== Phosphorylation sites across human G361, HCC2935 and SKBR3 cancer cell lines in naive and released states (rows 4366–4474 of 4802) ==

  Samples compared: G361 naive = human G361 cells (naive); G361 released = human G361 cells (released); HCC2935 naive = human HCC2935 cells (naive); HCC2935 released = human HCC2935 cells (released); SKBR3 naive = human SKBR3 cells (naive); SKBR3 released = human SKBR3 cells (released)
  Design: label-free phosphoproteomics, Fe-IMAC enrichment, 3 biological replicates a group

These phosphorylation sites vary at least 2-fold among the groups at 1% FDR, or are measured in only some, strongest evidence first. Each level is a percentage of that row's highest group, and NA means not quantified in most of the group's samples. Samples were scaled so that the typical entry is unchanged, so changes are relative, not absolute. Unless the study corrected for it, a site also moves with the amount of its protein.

SRSF2 S187 (Serine/arginine-rich splicing factor 2) [Q01130]: G361 naive = NA, G361 released = 100, HCC2935 naive = NA, HCC2935 released = 54, SKBR3 naive = 68, SKBR3 released = 60; COL17A1 S85 (Collagen alpha-1(XVII) chain) [Q9UMD9]: G361 naive = NA, G361 released = NA, HCC2935 naive = 86, HCC2935 released = 100, SKBR3 naive = NA, SKBR3 released = NA; PSMD1 T273 (26S proteasome non-ATPase regulatory subunit 1) [Q99460]: G361 naive = 100, G361 released = NA, HCC2935 naive = 60, HCC2935 released = 70, SKBR3 naive = 85, SKBR3 released = 62; PPP1R3G S86 (Protein phosphatase 1 regulatory subunit 3G) [B7ZBB8]: G361 naive = NA, G361 released = NA, HCC2935 naive = 44, HCC2935 released = 100, SKBR3 naive = NA, SKBR3 released = NA; IRS2 S1176 (Insulin receptor substrate 2) [Q9Y4H2]: G361 naive = 100, G361 released = 61, HCC2935 naive = NA, HCC2935 released = NA, SKBR3 naive = NA, SKBR3 released = NA; CAMSAP3 S814 (Calmodulin-regulated spectrin-associated protein 3) [Q9P1Y5]: G361 naive = NA, G361 released = NA, HCC2935 naive = 69, HCC2935 released = 62, SKBR3 naive = 100, SKBR3 released = 97; IGF2BP2 S162 (Insulin-like growth factor 2 mRNA-binding protein 2) [Q9Y6M1]: G361 naive = 100, G361 released = 81, HCC2935 naive = NA, HCC2935 released = NA, SKBR3 naive = NA, SKBR3 released = NA; ENAH S531 (Protein enabled homolog) [Q8N8S7]: G361 naive = NA, G361 released = NA, HCC2935 naive = 63, HCC2935 released = 62, SKBR3 naive = 95, SKBR3 released = 100; GPR39 S396 (G-protein coupled receptor 39) [O43194]: G361 naive = NA, G361 released = NA, HCC2935 naive = 51, HCC2935 released = 54, SKBR3 naive = NA, SKBR3 released = 100.
CCDC88C S1806 (Protein Daple) [Q9P219]: G361 naive = NA, G361 released = NA, HCC2935 naive = 57, HCC2935 released = 72, SKBR3 naive = 60, SKBR3 released = 100; DLG5 S295 (Disks large homolog 5) [Q8TDM6]: G361 naive = NA, G361 released = NA, HCC2935 naive = 63, HCC2935 released = 89, SKBR3 naive = 100, SKBR3 released = 79; NHSL3 S514 (NHS-like protein 3) [Q9P206]: G361 naive = NA, G361 released = NA, HCC2935 naive = 100, HCC2935 released = 78, SKBR3 naive = NA, SKBR3 released = NA; TMC4 S109 (Voltage-gated chloride channel TMC4) [Q7Z404]: G361 naive = NA, G361 released = NA, HCC2935 naive = 100, HCC2935 released = 83, SKBR3 naive = NA, SKBR3 released = NA; PHLDB2 T404 (Pleckstrin homology-like domain family B member 2) [Q86SQ0]: G361 naive = 74, G361 released = 62, HCC2935 naive = 89, HCC2935 released = 100, SKBR3 naive = NA, SKBR3 released = NA; CAMSAP3 S1074 (Calmodulin-regulated spectrin-associated protein 3) [Q9P1Y5]: G361 naive = NA, G361 released = NA, HCC2935 naive = 67, HCC2935 released = 84, SKBR3 naive = 100, SKBR3 released = 100; EPS8L2 S17 (Epidermal growth factor receptor kinase substrate 8-like protein 2) [Q9H6S3]: G361 naive = NA, G361 released = NA, HCC2935 naive = 68, HCC2935 released = 100, SKBR3 naive = 54, SKBR3 released = 67; COL17A1 T387 (Collagen alpha-1(XVII) chain) [Q9UMD9]: G361 naive = NA, G361 released = NA, HCC2935 naive = 56, HCC2935 released = 100, SKBR3 naive = NA, SKBR3 released = NA; DDX42 S185 (ATP-dependent RNA helicase DDX42) [Q86XP3]: G361 naive = NA, G361 released = 76, HCC2935 naive = NA, HCC2935 released = 47, SKBR3 naive = 77, SKBR3 released = 100.
NSL1 S4 (Kinetochore-associated protein NSL1 homolog) [Q96IY1]: G361 naive = NA, G361 released = NA, HCC2935 naive = 93, HCC2935 released = 100, SKBR3 naive = 57, SKBR3 released = 52; BCL9L S116 (B-cell CLL/lymphoma 9-like protein) [Q86UU0]: G361 naive = NA, G361 released = NA, HCC2935 naive = 61, HCC2935 released = 50, SKBR3 naive = 48, SKBR3 released = 100; CPSF6 S513 (Cleavage and polyadenylation specificity factor subunit 6) [Q16630]: G361 naive = NA, G361 released = 100, HCC2935 naive = NA, HCC2935 released = NA, SKBR3 naive = 40, SKBR3 released = NA; WASHC2A/WASHC2C T331 (WASH complex subunit 2A) [Q641Q2]: G361 naive = NA, G361 released = NA, HCC2935 naive = NA, HCC2935 released = 100, SKBR3 naive = 89, SKBR3 released = 57; EPS8L2 S463 (Epidermal growth factor receptor kinase substrate 8-like protein 2) [Q9H6S3]: G361 naive = NA, G361 released = NA, HCC2935 naive = 64, HCC2935 released = 58, SKBR3 naive = 80, SKBR3 released = 100; SLC15A2 S28 (Solute carrier family 15 member 2) [Q16348]: G361 naive = NA, G361 released = NA, HCC2935 naive = 55, HCC2935 released = 100, SKBR3 naive = NA, SKBR3 released = NA; IRS2 S1100 (Insulin receptor substrate 2) [Q9Y4H2]: G361 naive = 77, G361 released = 100, HCC2935 naive = NA, HCC2935 released = NA, SKBR3 naive = NA, SKBR3 released = NA; KANK1 S325 (KN motif and ankyrin repeat domain-containing protein 1) [Q14678]: G361 naive = NA, G361 released = NA, HCC2935 naive = NA, HCC2935 released = 100, SKBR3 naive = 63, SKBR3 released = 62; NDRG1 T328 (Protein NDRG1) [Q92597]: G361 naive = NA, G361 released = NA, HCC2935 naive = NA, HCC2935 released = NA, SKBR3 naive = 61, SKBR3 released = 100.
ATG16L1 S287 (Autophagy-related protein 16-1) [Q676U5]: G361 naive = NA, G361 released = NA, HCC2935 naive = NA, HCC2935 released = NA, SKBR3 naive = 100, SKBR3 released = 80; FOXA1 S331 (Hepatocyte nuclear factor 3-alpha) [P55317]: G361 naive = NA, G361 released = NA, HCC2935 naive = 91, HCC2935 released = 59, SKBR3 naive = 98, SKBR3 released = 100; ITGB4 S1547 (Integrin beta-4) [P16144]: G361 naive = NA, G361 released = NA, HCC2935 naive = 65, HCC2935 released = 100, SKBR3 naive = NA, SKBR3 released = NA; RBM12B S798 (RNA-binding protein 12B) [Q8IXT5]: G361 naive = 79, G361 released = 100, HCC2935 naive = NA, HCC2935 released = NA, SKBR3 naive = NA, SKBR3 released = NA; RHBDF1 S8 (Inactive rhomboid protein 1) [Q96CC6]: G361 naive = NA, G361 released = NA, HCC2935 naive = 78, HCC2935 released = 100, SKBR3 naive = 61, SKBR3 released = 47; NMD3 S468 (60S ribosomal export protein NMD3) [Q96D46]: G361 naive = 100, G361 released = 73, HCC2935 naive = NA, HCC2935 released = NA, SKBR3 naive = 82, SKBR3 released = 83; TRIO S2455 (Triple functional domain protein) [O75962]: G361 naive = 100, G361 released = 77, HCC2935 naive = 51, HCC2935 released = 91, SKBR3 naive = NA, SKBR3 released = NA; PKP3 S180 (Plakophilin-3) [Q9Y446]: G361 naive = NA, G361 released = NA, HCC2935 naive = 68, HCC2935 released = 67, SKBR3 naive = 100, SKBR3 released = 90; TRIM25 S100 (E3 ubiquitin/ISG15 ligase TRIM25) [Q14258]: G361 naive = 100, G361 released = 81, HCC2935 naive = NA, HCC2935 released = 62, SKBR3 naive = NA, SKBR3 released = NA.
NES S1347 (Nestin) [P48681]: G361 naive = 100, G361 released = 47, HCC2935 naive = NA, HCC2935 released = NA, SKBR3 naive = NA, SKBR3 released = NA; PPP1R1B S102 (Protein phosphatase 1 regulatory subunit 1B) [Q9UD71]: G361 naive = 100, G361 released = 85, HCC2935 naive = NA, HCC2935 released = NA, SKBR3 naive = NA, SKBR3 released = NA; ANKRD17 S2059 (Ankyrin repeat domain-containing protein 17) [O75179]: G361 naive = 68, G361 released = 100, HCC2935 naive = NA, HCC2935 released = NA, SKBR3 naive = 61, SKBR3 released = NA; ZC3HC1 S370 (Zinc finger C3HC-type protein 1) [Q86WB0]: G361 naive = NA, G361 released = NA, HCC2935 naive = NA, HCC2935 released = NA, SKBR3 naive = 100, SKBR3 released = 54; SHROOM3 S1069 (Protein Shroom3) [Q8TF72]: G361 naive = NA, G361 released = NA, HCC2935 naive = 75, HCC2935 released = 100, SKBR3 naive = 66, SKBR3 released = 86; WNK1 S1978 (Serine/threonine-protein kinase WNK1) [Q9H4A3]: G361 naive = NA, G361 released = 48, HCC2935 naive = NA, HCC2935 released = NA, SKBR3 naive = 100, SKBR3 released = 40; CCDC88A S1702 (Girdin) [Q3V6T2]: G361 naive = 100, G361 released = 78, HCC2935 naive = NA, HCC2935 released = NA, SKBR3 naive = NA, SKBR3 released = NA; DAB2IP S895 (Disabled homolog 2-interacting protein) [Q5VWQ8]: G361 naive = NA, G361 released = NA, HCC2935 naive = NA, HCC2935 released = NA, SKBR3 naive = 63, SKBR3 released = 100; KRT18 S60 (Keratin, type I cytoskeletal 18) [P05783]: G361 naive = NA, G361 released = NA, HCC2935 naive = 69, HCC2935 released = 70, SKBR3 naive = 92, SKBR3 released = 100.
PKP3 S238 (Plakophilin-3) [Q9Y446]: G361 naive = NA, G361 released = NA, HCC2935 naive = 84, HCC2935 released = 78, SKBR3 naive = 63, SKBR3 released = 100; ARHGEF12 S1288 (Rho guanine nucleotide exchange factor 12) [Q9NZN5]: G361 naive = NA, G361 released = NA, HCC2935 naive = 79, HCC2935 released = 100, SKBR3 naive = 85, SKBR3 released = NA; SMARCC2 T322 (SWI/SNF complex subunit SMARCC2) [Q8TAQ2]: G361 naive = NA, G361 released = 42, HCC2935 naive = 100, HCC2935 released = NA, SKBR3 naive = NA, SKBR3 released = NA; DOCK5 S1656 (Dedicator of cytokinesis protein 5) [Q9H7D0]: G361 naive = NA, G361 released = NA, HCC2935 naive = 49, HCC2935 released = 77, SKBR3 naive = 84, SKBR3 released = 100; CDK12 S1083 (Cyclin-dependent kinase 12) [Q9NYV4]: G361 naive = 99, G361 released = 100, HCC2935 naive = 61, HCC2935 released = NA, SKBR3 naive = 69, SKBR3 released = 61; CAVIN2 S241 (Caveolae-associated protein 2) [O95810]: G361 naive = NA, G361 released = NA, HCC2935 naive = 61, HCC2935 released = 100, SKBR3 naive = NA, SKBR3 released = NA; LRMDA S153 (Leucine-rich melanocyte differentiation-associated protein) [Q9H2I8]: G361 naive = 55, G361 released = 100, HCC2935 naive = 99, HCC2935 released = 77, SKBR3 naive = NA, SKBR3 released = NA; SPATS2L S455 (SPATS2-like protein) [Q9NUQ6]: G361 naive = NA, G361 released = NA, HCC2935 naive = 83, HCC2935 released = 100, SKBR3 naive = NA, SKBR3 released = NA; SYNRG S935 (Synergin gamma) [Q9UMZ2]: G361 naive = 79, G361 released = 80, HCC2935 naive = NA, HCC2935 released = NA, SKBR3 naive = 100, SKBR3 released = NA.
ZNF609 S560 (Zinc finger protein 609) [O15014]: G361 naive = 75, G361 released = 100, HCC2935 naive = NA, HCC2935 released = NA, SKBR3 naive = NA, SKBR3 released = 55; PKP3 S123 (Plakophilin-3) [Q9Y446]: G361 naive = NA, G361 released = NA, HCC2935 naive = 71, HCC2935 released = 100, SKBR3 naive = 66, SKBR3 released = 82; TFIP11 S210 (Tuftelin-interacting protein 11) [Q9UBB9]: G361 naive = 100, G361 released = 91, HCC2935 naive = NA, HCC2935 released = NA, SKBR3 naive = 65, SKBR3 released = 80; FAM171A2 S789 (Protein FAM171A2) [A8MVW0]: G361 naive = 100, G361 released = 67, HCC2935 naive = NA, HCC2935 released = NA, SKBR3 naive = NA, SKBR3 released = NA; PDLIM2 S137 (PDZ and LIM domain protein 2) [Q96JY6]: G361 naive = NA, G361 released = NA, HCC2935 naive = 100, HCC2935 released = 72, SKBR3 naive = 69, SKBR3 released = 61; RASEF S377 (Ras and EF-hand domain-containing protein) [Q8IZ41]: G361 naive = NA, G361 released = NA, HCC2935 naive = 100, HCC2935 released = 91, SKBR3 naive = 63, SKBR3 released = 79; PTDSS1 S439 (Phosphatidylserine synthase 1) [P48651]: G361 naive = 57, G361 released = 100, HCC2935 naive = NA, HCC2935 released = NA, SKBR3 naive = NA, SKBR3 released = NA; TRIO S2417 (Triple functional domain protein) [O75962]: G361 naive = 77, G361 released = 100, HCC2935 naive = 57, HCC2935 released = 65, SKBR3 naive = NA, SKBR3 released = NA; GAB2 S210 (GRB2-associated-binding protein 2) [Q9UQC2]: G361 naive = 85, G361 released = 100, HCC2935 naive = 81, HCC2935 released = 82, SKBR3 naive = NA, SKBR3 released = NA.
CTNND1 T916 (Catenin delta-1) [O60716]: G361 naive = NA, G361 released = NA, HCC2935 naive = 100, HCC2935 released = 72, SKBR3 naive = NA, SKBR3 released = NA; EPS8L1 T187 (Epidermal growth factor receptor kinase substrate 8-like protein 1) [Q8TE68]: G361 naive = NA, G361 released = NA, HCC2935 naive = 74, HCC2935 released = 67, SKBR3 naive = 82, SKBR3 released = 100; KRT8 S43 (Keratin, type II cytoskeletal 8) [P05787]: G361 naive = NA, G361 released = NA, HCC2935 naive = 66, HCC2935 released = 68, SKBR3 naive = 100, SKBR3 released = 75; FAM83B S664 (Protein FAM83B) [Q5T0W9]: G361 naive = NA, G361 released = NA, HCC2935 naive = 70, HCC2935 released = 100, SKBR3 naive = NA, SKBR3 released = NA; NFX1 S150 (Transcriptional repressor NF-X1) [Q12986]: G361 naive = NA, G361 released = NA, HCC2935 naive = 62, HCC2935 released = 62, SKBR3 naive = NA, SKBR3 released = 100; TRAPPC14 S495 (Trafficking protein particle complex subunit 14) [Q8WVR3]: G361 naive = NA, G361 released = NA, HCC2935 naive = 99, HCC2935 released = 100, SKBR3 naive = 71, SKBR3 released = 52; SLC12A6 S1023 (Solute carrier family 12 member 6) [Q9UHW9]: G361 naive = NA, G361 released = NA, HCC2935 naive = 100, HCC2935 released = 85, SKBR3 naive = NA, SKBR3 released = NA; FMN1 S620 (Formin-1) [Q68DA7]: G361 naive = 100, G361 released = 50, HCC2935 naive = NA, HCC2935 released = NA, SKBR3 naive = NA, SKBR3 released = NA; SH2B3 S150 (SH2B adapter protein 3) [Q9UQQ2]: G361 naive = 100, G361 released = 84, HCC2935 naive = NA, HCC2935 released = NA, SKBR3 naive = NA, SKBR3 released = NA.
CAMK2G T382 (Calcium/calmodulin-dependent protein kinase type II subunit gamma) [Q13555]: G361 naive = NA, G361 released = NA, HCC2935 naive = NA, HCC2935 released = NA, SKBR3 naive = 100, SKBR3 released = 60; WASHC2A/WASHC2C S1075 (WASH complex subunit 2A) [Q641Q2]: G361 naive = 100, G361 released = 86, HCC2935 naive = 52, HCC2935 released = NA, SKBR3 naive = 79, SKBR3 released = NA; SSR1 S268 (Translocon-associated protein subunit alpha) [P43307]: G361 naive = 59, G361 released = 73, HCC2935 naive = 100, HCC2935 released = NA, SKBR3 naive = NA, SKBR3 released = NA; SCARF2 S742 (Scavenger receptor class F member 2) [Q96GP6]: G361 naive = 100, G361 released = 85, HCC2935 naive = NA, HCC2935 released = NA, SKBR3 naive = NA, SKBR3 released = NA; MLIP S146 (Muscular LMNA-interacting protein) [Q5VWP3]: G361 naive = 100, G361 released = 84, HCC2935 naive = NA, HCC2935 released = NA, SKBR3 naive = NA, SKBR3 released = NA; MTM1 S591 (Myotubularin) [Q13496]: G361 naive = NA, G361 released = NA, HCC2935 naive = NA, HCC2935 released = 51, SKBR3 naive = 100, SKBR3 released = NA; RPS6KA1 T359 (Ribosomal protein S6 kinase alpha-1) [Q15418]: G361 naive = 74, G361 released = NA, HCC2935 naive = 46, HCC2935 released = 100, SKBR3 naive = 50, SKBR3 released = 81; CAMSAP3 S368 (Calmodulin-regulated spectrin-associated protein 3) [Q9P1Y5]: G361 naive = NA, G361 released = NA, HCC2935 naive = 80, HCC2935 released = 69, SKBR3 naive = 100, SKBR3 released = 93; PDE4D S715 (3',5'-cyclic-AMP phosphodiesterase 4D) [Q08499]: G361 naive = NA, G361 released = NA, HCC2935 naive = NA, HCC2935 released = NA, SKBR3 naive = 100, SKBR3 released = 77.
GAB1 S266 (GRB2-associated-binding protein 1) [Q13480]: G361 naive = NA, G361 released = NA, HCC2935 naive = NA, HCC2935 released = NA, SKBR3 naive = 79, SKBR3 released = 100; DOCK7 S2131 (Dedicator of cytokinesis protein 7) [Q96N67]: G361 naive = NA, G361 released = NA, HCC2935 naive = NA, HCC2935 released = 69, SKBR3 naive = 78, SKBR3 released = 100; GRB10 S104 (Growth factor receptor-bound protein 10) [Q13322]: G361 naive = 100, G361 released = 90, HCC2935 naive = NA, HCC2935 released = 65, SKBR3 naive = NA, SKBR3 released = NA; DCAF5 S648 (DDB1- and CUL4-associated factor 5) [Q96JK2]: G361 naive = NA, G361 released = NA, HCC2935 naive = 82, HCC2935 released = 100, SKBR3 naive = NA, SKBR3 released = NA; ANKRD34A S247 (Ankyrin repeat domain-containing protein 34A) [Q69YU3]: G361 naive = 100, G361 released = 74, HCC2935 naive = NA, HCC2935 released = NA, SKBR3 naive = NA, SKBR3 released = NA; C11orf96 S86 (Uncharacterized protein C11orf96) [Q7Z7L8]: G361 naive = 100, G361 released = 63, HCC2935 naive = NA, HCC2935 released = NA, SKBR3 naive = NA, SKBR3 released = NA; CBARP S299 (Voltage-dependent calcium channel beta subunit-associated regulatory protein) [Q8N350]: G361 naive = 100, G361 released = 85, HCC2935 naive = NA, HCC2935 released = NA, SKBR3 naive = NA, SKBR3 released = NA; NEFL S472 (Neurofilament light polypeptide) [P07196]: G361 naive = 100, G361 released = 66, HCC2935 naive = NA, HCC2935 released = NA, SKBR3 naive = NA, SKBR3 released = NA; ZFYVE19 S144 (Abscission/NoCut checkpoint regulator) [Q96K21]: G361 naive = NA, G361 released = NA, HCC2935 naive = NA, HCC2935 released = 100, SKBR3 naive = 71, SKBR3 released = 67.
CCDC86 S80 (Coiled-coil domain-containing protein 86) [Q9H6F5]: G361 naive = 74, G361 released = 77, HCC2935 naive = NA, HCC2935 released = NA, SKBR3 naive = 66, SKBR3 released = 100; MAP3K3 S340 (Mitogen-activated protein kinase kinase kinase 3) [Q99759]: G361 naive = 100, G361 released = 78, HCC2935 naive = NA, HCC2935 released = NA, SKBR3 naive = NA, SKBR3 released = NA; CYBRD1 S284 (Plasma membrane ascorbate-dependent reductase CYBRD1) [Q53TN4]: G361 naive = 100, G361 released = 77, HCC2935 naive = NA, HCC2935 released = NA, SKBR3 naive = NA, SKBR3 released = NA; SLC12A6/SLC12A4/SLC12A7 T991 (Solute carrier family 12 member 6) [Q9UHW9]: G361 naive = 99, G361 released = 100, HCC2935 naive = 62, HCC2935 released = 99, SKBR3 naive = NA, SKBR3 released = NA; DCLK1 S330 (Serine/threonine-protein kinase DCLK1) [O15075]: G361 naive = 80, G361 released = 100, HCC2935 naive = NA, HCC2935 released = NA, SKBR3 naive = NA, SKBR3 released = NA; COBLL1 S998 (Cordon-bleu protein-like 1) [Q53SF7]: G361 naive = NA, G361 released = NA, HCC2935 naive = 94, HCC2935 released = 100, SKBR3 naive = 61, SKBR3 released = 89; ARAF S186 (Serine/threonine-protein kinase A-Raf) [P10398]: G361 naive = NA, G361 released = NA, HCC2935 naive = NA, HCC2935 released = 81, SKBR3 naive = 100, SKBR3 released = 58; SEC31A T1161 (Protein transport protein Sec31A) [O94979]: G361 naive = NA, G361 released = 100, HCC2935 naive = 64, HCC2935 released = NA, SKBR3 naive = NA, SKBR3 released = 73; CAVIN1 S127 (Caveolae-associated protein 1) [Q6NZI2]: G361 naive = 70, G361 released = 100, HCC2935 naive = NA, HCC2935 released = NA, SKBR3 naive = NA, SKBR3 released = NA.
PPP1R13L S268 (RelA-associated inhibitor) [Q8WUF5]: G361 naive = NA, G361 released = NA, HCC2935 naive = 84, HCC2935 released = 100, SKBR3 naive = 82, SKBR3 released = 56; ZC3HAV1 S284 (Zinc finger CCCH-type antiviral protein 1) [Q7Z2W4]: G361 naive = 54, G361 released = NA, HCC2935 naive = 84, HCC2935 released = 100, SKBR3 naive = 82, SKBR3 released = 76; RPL17 S142 (Large ribosomal subunit protein uL22) [P18621]: G361 naive = 100, G361 released = 76, HCC2935 naive = NA, HCC2935 released = NA, SKBR3 naive = NA, SKBR3 released = NA; TOR1AIP1 S143 (Torsin-1A-interacting protein 1) [Q5JTV8]: G361 naive = NA, G361 released = NA, HCC2935 naive = 67, HCC2935 released = 90, SKBR3 naive = 100, SKBR3 released = 87; SYTL2 S488 (Synaptotagmin-like protein 2) [Q9HCH5]: G361 naive = NA, G361 released = NA, HCC2935 naive = 57, HCC2935 released = 100, SKBR3 naive = NA, SKBR3 released = NA; KRI1 S639 (Protein KRI1 homolog) [Q8N9T8]: G361 naive = 58, G361 released = 100, HCC2935 naive = NA, HCC2935 released = NA, SKBR3 naive = 57, SKBR3 released = 67; TRIM2 S428 (Tripartite motif-containing protein 2) [Q9C040]: G361 naive = NA, G361 released = NA, HCC2935 naive = 100, HCC2935 released = 76, SKBR3 naive = NA, SKBR3 released = NA; PRKCD S664 (Protein kinase C delta type) [Q05655]: G361 naive = NA, G361 released = 61, HCC2935 naive = NA, HCC2935 released = NA, SKBR3 naive = 100, SKBR3 released = 100; MAT1A/MAT2A S293 (S-adenosylmethionine synthase isoform type-1) [Q00266]: G361 naive = NA, G361 released = NA, HCC2935 naive = 64, HCC2935 released = 76, SKBR3 naive = 100, SKBR3 released = 90.
FNTA S373 (Protein farnesyltransferase/geranylgeranyltransferase type-1 subunit alpha) [P49354]: G361 naive = 54, G361 released = 100, HCC2935 naive = NA, HCC2935 released = NA, SKBR3 naive = 97, SKBR3 released = 71.